## Proteome of tibialis cranialis muscle from wild-type, Becker and Duchenne muscular dystrophy model pigs (1 to 225 of 451)

Hind-limb tibialis cranialis muscle was taken from 3.5-month-old pigs that were wild-type, that lacked DMD exon 52, or that lacked both exons 51 and 52. Deleting exon 52 shifts the reading frame, so no dystrophin is made, and these pigs model severe Duchenne muscular dystrophy. Removing exon 51 as well restores the frame and yields an internally shortened dystrophin, which models the milder Becker form. Dystrophin anchors the dystrophin-glycoprotein complex (sarcoglycans, syntrophins, dystroglycan) at the muscle fibre membrane.

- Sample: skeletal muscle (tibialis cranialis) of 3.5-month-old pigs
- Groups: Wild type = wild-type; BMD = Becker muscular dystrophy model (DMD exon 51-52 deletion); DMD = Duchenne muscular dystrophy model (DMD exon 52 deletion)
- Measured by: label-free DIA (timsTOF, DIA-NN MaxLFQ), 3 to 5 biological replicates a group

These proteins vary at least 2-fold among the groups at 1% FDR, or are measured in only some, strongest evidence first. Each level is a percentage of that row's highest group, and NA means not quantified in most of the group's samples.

gene	accession	description	Wild type	BMD	DMD
DMD	Q5GN48	Dystrophin	89	100	8
S100A1	K7GQ50	Protein S100-A1	7	8	100
NES	I3LNY6	Nestin	12	14	100
CAPG	A0A287B8B6	Macrophage-capping protein	13	13	100
CILP	A0A287BRX8	Cartilage intermediate layer protein	7	13	100
THBS1	F1SS26	Thrombospondin-1	12	11	100
IFI30	B3SP85	Gamma-interferon-inducible-lysosomal thiol reductase	15	21	100
MVP	I3LQ79	Major vault protein	12	19	100
CTSB	A1E295	Cathepsin B	23	22	100
RRAD	A0A286ZSB2	GTP-binding protein	16	13	100
LGALS3	A0A5G2QE07	Galectin	16	21	100
CORO1A	A0A286ZUJ1	Coronin	24	23	100
MYL3	F1SNW4	Myosin light chain 3	100	65	12
DCLK1	A0A286ZLR2	Serine/threonine-protein kinase DCLK1	14	20	100
CASQ2	F1SAW8	Calsequestrin	21	17	100
TGM2	A0A8D1Z1H8	Protein-glutamine gamma-glutamyltransferase 2	22	22	100
THBS4	A0A5G2QTC8	Thrombospondin-4	11	17	100
SGCG	A0A480ZTL0	Gamma-sarcoglycan	55	100	14
SNTB1	F1S288	Beta-1-syntrophin	100	93	20
MAP1A	A0A287AYD5	Microtubule associated protein 1A	NA	14	100
LCP1	A0A287ANV7	Lymphocyte cytosolic protein 1	21	26	100
GIMAP4	A0A286ZV97	GTPase, IMAP family member 4	21	21	100
SGCB	A0A8W4F6I6	Beta-sarcoglycan	72	100	15
ANKRD1	Q865U8	Ankyrin repeat domain-containing protein 1	NA	17	100
EZR	F1SB42	Ezrin	22	25	100
SMTNL2	A0A5G2R298	Smoothelin like 2	56	100	18
SRM	A0A480SJI2	Spermidine synthase	29	23	100
PEBP4	A0A287BII9	Phosphatidylethanolamine binding protein 4	62	100	18
SGCA	A0A287AA20	Sarcoglycan alpha	64	100	20
SGCD	A0A5K1VFF8	Sarcoglycan delta	57	100	21
TNNC1	P63317	Troponin C, slow skeletal and cardiac muscles	100	76	19
HK1	A0A287A1G6	hexokinase	23	30	100
AHNAK2	A0A286ZXM0	AHNAK nucleoprotein 2	21	21	100
CTSZ	A5GFX7	Cathepsin Z	25	28	100
VCAN	A0A8W4FN56	Versican core protein	24	51	100
DTNA	A0A287ADQ2	Dystrobrevin	87	100	26
CTSS	A0A2C9F3B0	Cathepsin S	NA	19	100
ESYT1	A0A287ASV9	Extended synaptotagmin-1	16	57	100
CSRP2	A0A5G2QYU2	Cysteine and glycine-rich protein 2	22	36	100
LOC100127131	A0A5G2RB77	Tubulin alpha chain	25	31	100
AMPD1	A0A287ASX9	AMP deaminase	85	100	26
LGMN	A0A287AW67	Legumain	30	23	100
A0A287BI30	A0A287BI30	Calponin-homology (CH) domain-containing protein	80	100	22
S100A16	F2Z5M4	Protein S100	17	36	100
KBTBD12	F1SPF5	Kelch repeat and BTB domain containing 12	100	89	24
ANXA8	F1SEN1	Annexin	NA	16	100
PHKA1	F1RPM0	Phosphorylase b kinase regulatory subunit	77	100	25
CTSH	O46427	Pro-cathepsin H	21	23	100
AK1	P00571	Adenylate kinase isoenzyme 1	100	85	24
A0A287A0X6	A0A287A0X6	Laminin G domain-containing protein	67	100	25
CYB5R3	P83686	NADH-cytochrome b5 reductase 3	15	84	100
GPX1	A0A4X1SUH2		26	28	100
HNMT	A0A287AA45	Histamine N-methyltransferase	19	17	100
PHKB	A0A287AGE8	Phosphorylase b kinase regulatory subunit	84	100	29
IGF2	P23695	Insulin-like growth factor 2	21	NA	100
TNNC2	P02587	Troponin C, skeletal muscle	90	100	23
BCAT2	F1RL80	Branched-chain-amino-acid aminotransferase, mitochondrial	100	61	27
MAP1B	A0A286ZJQ4	Microtubule associated protein 1B	27	34	100
PHKG1	A0A024BTL2	phosphorylase kinase	90	100	30
COL15A1	A0A287AFT5	Collagen type XV alpha 1 chain	47	100	17
LAMA2	A0A287A027	Laminin subunit alpha-2	51	100	20
MYH7	P79293	Myosin-7	100	74	24
FSTL1	A0A287BP22	Follistatin-related protein 1	27	36	100
DPYSL3	F1RLZ7	Dihydropyrimidinase like 3	29	33	100
ARPC1B	B5APU6	Actin-related protein 2/3 complex subunit	29	35	100
TPM3	A0A4X1VV89	Tropomyosin alpha-4 chain	100	68	22
TNNT1	Q75ZZ6	Troponin T, slow skeletal muscle	100	75	23
ARPC5	A0A8X9AEQ6	Actin-related protein 2/3 complex subunit 5	32	30	100
EFHD2	F1SUW3	EF-hand domain family member D2	26	28	100
NME1	A0A287AS29	Nucleoside diphosphate kinase	43	30	100
A0A287BH28	A0A287BH28	Ig-like domain-containing protein	18	19	100
IGFN1	I3LUI1	Immunoglobulin-like and fibronectin type III domain-containing protein 1	28	100	16
PDLIM7	A0A287AZ96	PDZ and LIM domain 7	100	82	23
DAG1	A0A286ZY59	Dystroglycan 1	86	100	33
VAT1	I3L9V2	Synaptic vesicle membrane protein VAT-1 homolog	34	36	100
BASP1	A0A287ALA0	Brain abundant membrane attached signal protein 1	23	32	100
FN1	A0A286ZY95	Fibronectin	28	42	100
ISOC2	A0A4X1UAV9	Isochorismatase domain containing 2	100	58	25
RRBP1	I3LGC2	Ribosome-binding protein 1	22	63	100
GUSB	Q4FAT7	Beta-glucuronidase	38	32	100
PTER	A0A481AHI1	N-acetyltaurine hydrolase	100	66	24
A0A8W4FHY5	A0A8W4FHY5	Ig-like domain-containing protein	45	19	100
KCTD12	A0A8W4FMQ4	Potassium channel tetramerization domain containing 12	30	35	100
DMPK	A0A287A6K5	non-specific serine/threonine protein kinase	40	26	100
TRDN	A0A5G2R3M0	Triadin	29	100	19
HIBADH	F1SHU0	3-hydroxyisobutyrate dehydrogenase, mitochondrial	100	85	33
ACTN3	A0A5G2QU26	Actinin alpha 3	88	100	34
MACROD1	A0A287BDZ2	Mono-ADP ribosylhydrolase 1	100	97	38
FKBP10	A0A480HEF9	peptidylprolyl isomerase	31	46	100
A0A480RQR3	A0A480RQR3	Arylamine N-acetyltransferase 1	32	36	100
PCYOX1	I3L9F5	Prenylcysteine oxidase 1	67	100	34
CLIC1	A0A4X1VDN4	Chloride intracellular channel protein	38	42	100
ATP6V0D1	A0A5G2QDQ1	V-type proton ATPase subunit	30	35	100
ISYNA1	A0A287AXJ7	Inositol-3-phosphate synthase 1	36	32	100
CNDP2	F1SNL7	Cytosolic non-specific dipeptidase	39	37	100
TNNI1	A0A286ZI93	Troponin I, cardiac muscle	100	50	22
MYOZ3	A0A287BPK4	Myozenin 3	100	89	33
FITM1	F1SGL9	Fat storage-inducing transmembrane protein 1	30	100	20
UCHL1	Q6SEG5	Ubiquitin carboxyl-terminal hydrolase isozyme L1	20	32	100
ANXA1	F1SJB5	Annexin	35	37	100
SNTA1	F1S4Z9		100	76	37
CTSD	A0A286ZX26	Cathepsin D	44	35	100
PGK1	Q7SIB7	Phosphoglycerate kinase 1	100	86	33
PYGM	F1RQQ8	Alpha-1,4 glucan phosphorylase	85	100	36
PDLIM4	F1RJV5	PDZ and LIM domain protein 4	39	37	100
TGFBI	O11780	Transforming growth factor-beta-induced protein ig-h3	26	42	100
ADPRHL1	A0A8W4FD57	Inactive ADP-ribosyltransferase ARH2	74	100	33
PGP	A0A287BDT8	Glycerol-3-phosphate phosphatase	100	66	34
PTMA	A0A5G2RFE7	Prothymosin alpha	45	32	100
CLU	Q29549	Clusterin	32	35	100
HHATL	A0A287A0H7	Hedgehog acyltransferase like	21	100	20
LOC100522887	F1SV36	Caspase-4	33	33	100
APOR	Q03472	Apolipoprotein R	32	40	100
BGN	A0A5K1UKC5	Biglycan	26	41	100
CAP1	F1SMC0	Adenylyl cyclase-associated protein	41	45	100
SERPINF2	A0A287AJI4	Serpin family F member 2	100	82	31
RNPEP	A0A287AM26	Aminopeptidase B	33	48	100
ATL2	A0A286ZMD2	Atlastin GTPase 2	24	100	27
DNM1	A0A287A683	Dynamin-2	35	45	100
TAGLN2	A0A4X1VV05	Transgelin	33	37	100
TXNDC5	A0A287ARZ1	Thioredoxin domain-containing protein 5	35	41	100
CACNA1S	A0A287B073	Voltage-dependent L-type calcium channel subunit alpha	26	100	23
PSPH	F1RIU1	Phosphoserine phosphatase	100	73	34
RPL37A	A0A4X1UMQ6	Large ribosomal subunit protein eL43	23	100	39
SH3BGRL	F1S1R4	SH3 domain-binding glutamic acid-rich-like protein	44	35	100
VIM	P02543	Vimentin	40	36	100
SYNPO	A0A8W4FK01	Synaptopodin	100	67	38
DHFR	P00377	Dihydrofolate reductase	30	42	100
PCMT1	P80895	Protein-L-isoaspartate(D-aspartate) O-methyltransferase	100	90	35
TMOD4	A0A286ZL64	Tropomodulin 4	100	87	35
RCN3	F1RHV8		33	36	100
ENO3	A0A5G2R7R6	Beta-enolase	94	100	38
MYLK4	A0A5G2QP30	Myosin light chain kinase family member 4	41	100	32
MAP2K6	A0A5K1UKA4	mitogen-activated protein kinase kinase	99	100	41
LDHA	P00339	L-lactate dehydrogenase A chain	94	100	40
PEBP1	A0A4X1TTH9	Phosphatidylethanolamine-binding protein 1	100	75	36
LAMB1	A0A5G2QKZ6	Laminin subunit beta-1	64	100	35
TTC9	F1S497	Tetratricopeptide repeat protein 9A	24	39	100
KYAT3	A0A4X1U7A3	Kynurenine--oxoglutarate transaminase 3	100	70	39
ASAH1	F1SES5	ceramidase	44	42	100
NEB	A0A287B5G8	Nebulin	72	100	36
ZYX	F1SRU2	Zyxin	40	45	100
PLD3	A0A287AQV3	5'-3' exonuclease PLD3	45	32	100
TEP1	F1S8G0	Telomerase associated protein 1	NA	31	100
NDRG1	A0A287BKE2	N-myc downstream regulated 1	49	36	100
SERPINB1	P80229	Leukocyte elastase inhibitor	39	35	100
MAPK12	A0A287BQ93	Mitogen-activated protein kinase	100	84	38
C1QB	A0A4X1W0H9	Complement C1q B chain	28	38	100
GAMT	A0A286ZU36	Guanidinoacetate N-methyltransferase	100	73	36
PGM1	F1S814	Phosphoglucomutase-1	78	100	38
F13A1	A0A5G2RIC7	Coagulation factor XIII A chain	28	41	100
APRT	F1S6K5	adenine phosphoribosyltransferase	49	36	100
TUBB2A	A0A287A0J1	Tubulin beta chain	39	47	100
G6PD	A0A8W4FKB1	Glucose-6-phosphate 1-dehydrogenase	41	44	100
ORM1	F1SN68	Alpha-1-acid glycoprotein	39	29	100
RASA4B	A0A287BDX0	Ras GTPase-activating protein 4B	37	100	31
TPK1	A0A287B5Z9	Thiamine pyrophosphokinase	100	89	37
GPCPD1	A0A287B7N9	Glycerophosphocholine phosphodiesterase GPCPD1	100	94	39
MYOM2	A0A287A887	Myomesin 2	100	88	38
DBI	P12026	Acyl-CoA-binding protein	100	56	26
C1S	A0A8W4FL59	Complement C1s subcomponent	36	47	100
SEPTIN9	A0A5G2R9R9	Septin 9	43	50	100
CRABP2	A0A8D0VT29	Cellular retinoic acid binding protein 2	NA	30	100
NIBAN1	K7GRN9	Niban apoptosis regulator 1	40	54	100
PKM	A0A4X1TEM7	Pyruvate kinase	91	100	43
HCLS1	A0A4X1T916	Hematopoietic lineage cell-specific protein	NA	27	100
CACNG1	Q2MJQ7	Voltage-dependent calcium channel gamma-1 subunit	33	100	25
LOC106504547	A0A287AGW0	Serpin domain-containing protein	29	37	100
TPPP3	A0A4X1UMD5	Tubulin polymerization-promoting protein family member 3	25	48	100
CLIC5	A0A287BH49	Chloride intracellular channel protein	100	65	39
TIMP2	A0A5G2QTA4	Metalloproteinase inhibitor 2	33	46	100
PNPO	A0A287BB89	Pyridoxine-5'-phosphate oxidase	100	81	35
PPIA	P62936	Peptidyl-prolyl cis-trans isomerase A	41	39	100
CORO7	A0A5G2R8I5	Coronin	32	50	100
TTLL3	A0A8W4FP97	Actin-related protein 2/3 complex subunit 4	39	41	100
CLYBL	A0A287ABH0	Citramalyl-CoA lyase, mitochondrial	100	83	40
CARHSP1	A0A4X1VPW4	Calcium regulated heat stable protein 1	47	39	100
MYL2	Q8MHY0	MYL2	100	86	34
OPLAH	A0A5G2QF41	5-oxoprolinase, ATP-hydrolysing	100	74	37
PDHX	A0A5G2QSG9	Dihydrolipoamide acetyltransferase component of pyruvate dehydrogenase complex	100	84	39
LRRC20	A0A287A8F2	Leucine rich repeat containing 20	100	70	32
ARF4	A0A5G2QBJ0	ADP ribosylation factor 4	40	43	100
PGM2L1	A0A4X1URL4	Phosphoglucomutase 2 like 1	70	100	38
AAMDC	A0A4X1UBD1	Mth938 domain-containing protein	100	74	36
FBLN1	A0A287AL89	Fibulin-1	45	48	100
NTAN1	Q28955	Protein N-terminal asparagine amidohydrolase	40	37	100
SERPINB8	F1SMX7	Serpin B8	38	39	100
SH3BGRL3	A0A286ZWS0	SH3 domain-binding glutamic acid-rich-like protein	56	42	100
ACSL1	A0A287BM44	Long-chain-fatty-acid--CoA ligase	100	52	27
PLIN4	F1S7K4	Perilipin-4	100	79	39
GATD3	A0A287ANM8	Glutamine amidotransferase class 1 domain containing 3	100	64	39
ACADVL	A0A5G2R3E4	Very long-chain specific acyl-CoA dehydrogenase, mitochondrial	100	57	32
A0A5G2RBF9	A0A5G2RBF9	glutathione transferase	59	37	100
P3H1	I3L7I0	Prolyl 3-hydroxylase 1	42	53	100
MDP1	A0A287B391	Magnesium-dependent phosphatase 1	100	74	37
CNN3	A0A5G2RI25	Calponin	37	45	100
SDHB	A0A5G2R1P2	Succinate dehydrogenase [ubiquinone] iron-sulfur subunit, mitochondrial	100	81	36
EEPD1	A0A287BQI4	Endonuclease/exonuclease/phosphatase family domain-containing protein 1	NA	100	28
CNN2	Q08094	Calponin-2	49	42	100
ACTR3	F2Z5D2	Actin related protein 3	49	48	100
CYGB	F1RWP3	Cytoglobin	53	41	100
NAGA	A0A287AV20	Alpha-galactosidase	48	37	100
CLIC4	A0A287ADH9	Chloride intracellular channel protein	50	42	100
ACADL	P79274	Long-chain specific acyl-CoA dehydrogenase, mitochondrial	100	75	39
GPD1	A0A4X1WCQ0	Glycerol-3-phosphate dehydrogenase [NAD(+)]	94	100	43
PLOD3	A0A8D1P4F3	procollagen-lysine 5-dioxygenase	42	60	100
LSP1	A0A287AFG3	Lymphocyte specific protein 1	43	43	100
NDUFA2	F1RGE3	NADH dehydrogenase [ubiquinone] 1 alpha subcomplex subunit 2	100	66	36
LAMC1	A0A5G2REQ7	Laminin subunit gamma-1	63	100	36
JPH1	F1RWK0	Junctophilin	34	100	30
CKM	Q5XLD3	Creatine kinase M-type	100	86	41
RCN1	F1SGP8	Reticulocalbin-1	43	51	100
P4HA2	I3L5Y0	procollagen-proline 4-dioxygenase	40	44	100
MYBPC2	A0A5G2QB13	Myosin-binding protein C, fast-type	100	100	41
ARHGAP1	A0A287AZG0	Rho GTPase activating protein 1	49	47	100
SELENBP1	A0A286ZTB0	Methanethiol oxidase	100	54	34
PPP1R16A	A0A287BMB4	Alanine aminotransferase 1	100	68	42
PDIA3	F6QA08	Protein disulfide-isomerase	46	44	100
ANXA2	P19620	Annexin A2	34	43	100
ASPN	F1SUE4	Asporin	37	40	100
SEC24D	F1S155	SEC24 homolog D, COPII coat complex component	43	51	100
RCC2	A0A287ANK4	Regulator of chromosome condensation 2	33	54	100
CPT2	A0A8D1AA90	Carnitine O-palmitoyltransferase 2, mitochondrial	100	57	33
TPI1	A0A288CFT0	Triosephosphate isomerase	100	71	37
CRYZ	Q0MVN8	Quinone oxidoreductase	100	49	38

Dystrophin is barely detected in the Duchenne model, and the sarcoglycans and beta-1-syntrophin fall with it, while the Becker model keeps them at or above wild-type levels. Proteins of infiltrating immune cells and of tissue remodelling peak in the Duchenne muscle, such as coronin-1A, L-plastin, macrophage-capping protein, cathepsin B and galectin-3, alongside regeneration markers nestin and ANKRD1. Much of this reflects a change in tissue make-up (inflammation, fibrosis, regenerating fibres) rather than a change inside the muscle fibres; the slow-fibre light chain MYL3 is also lower, in line with a loss of slow fibres.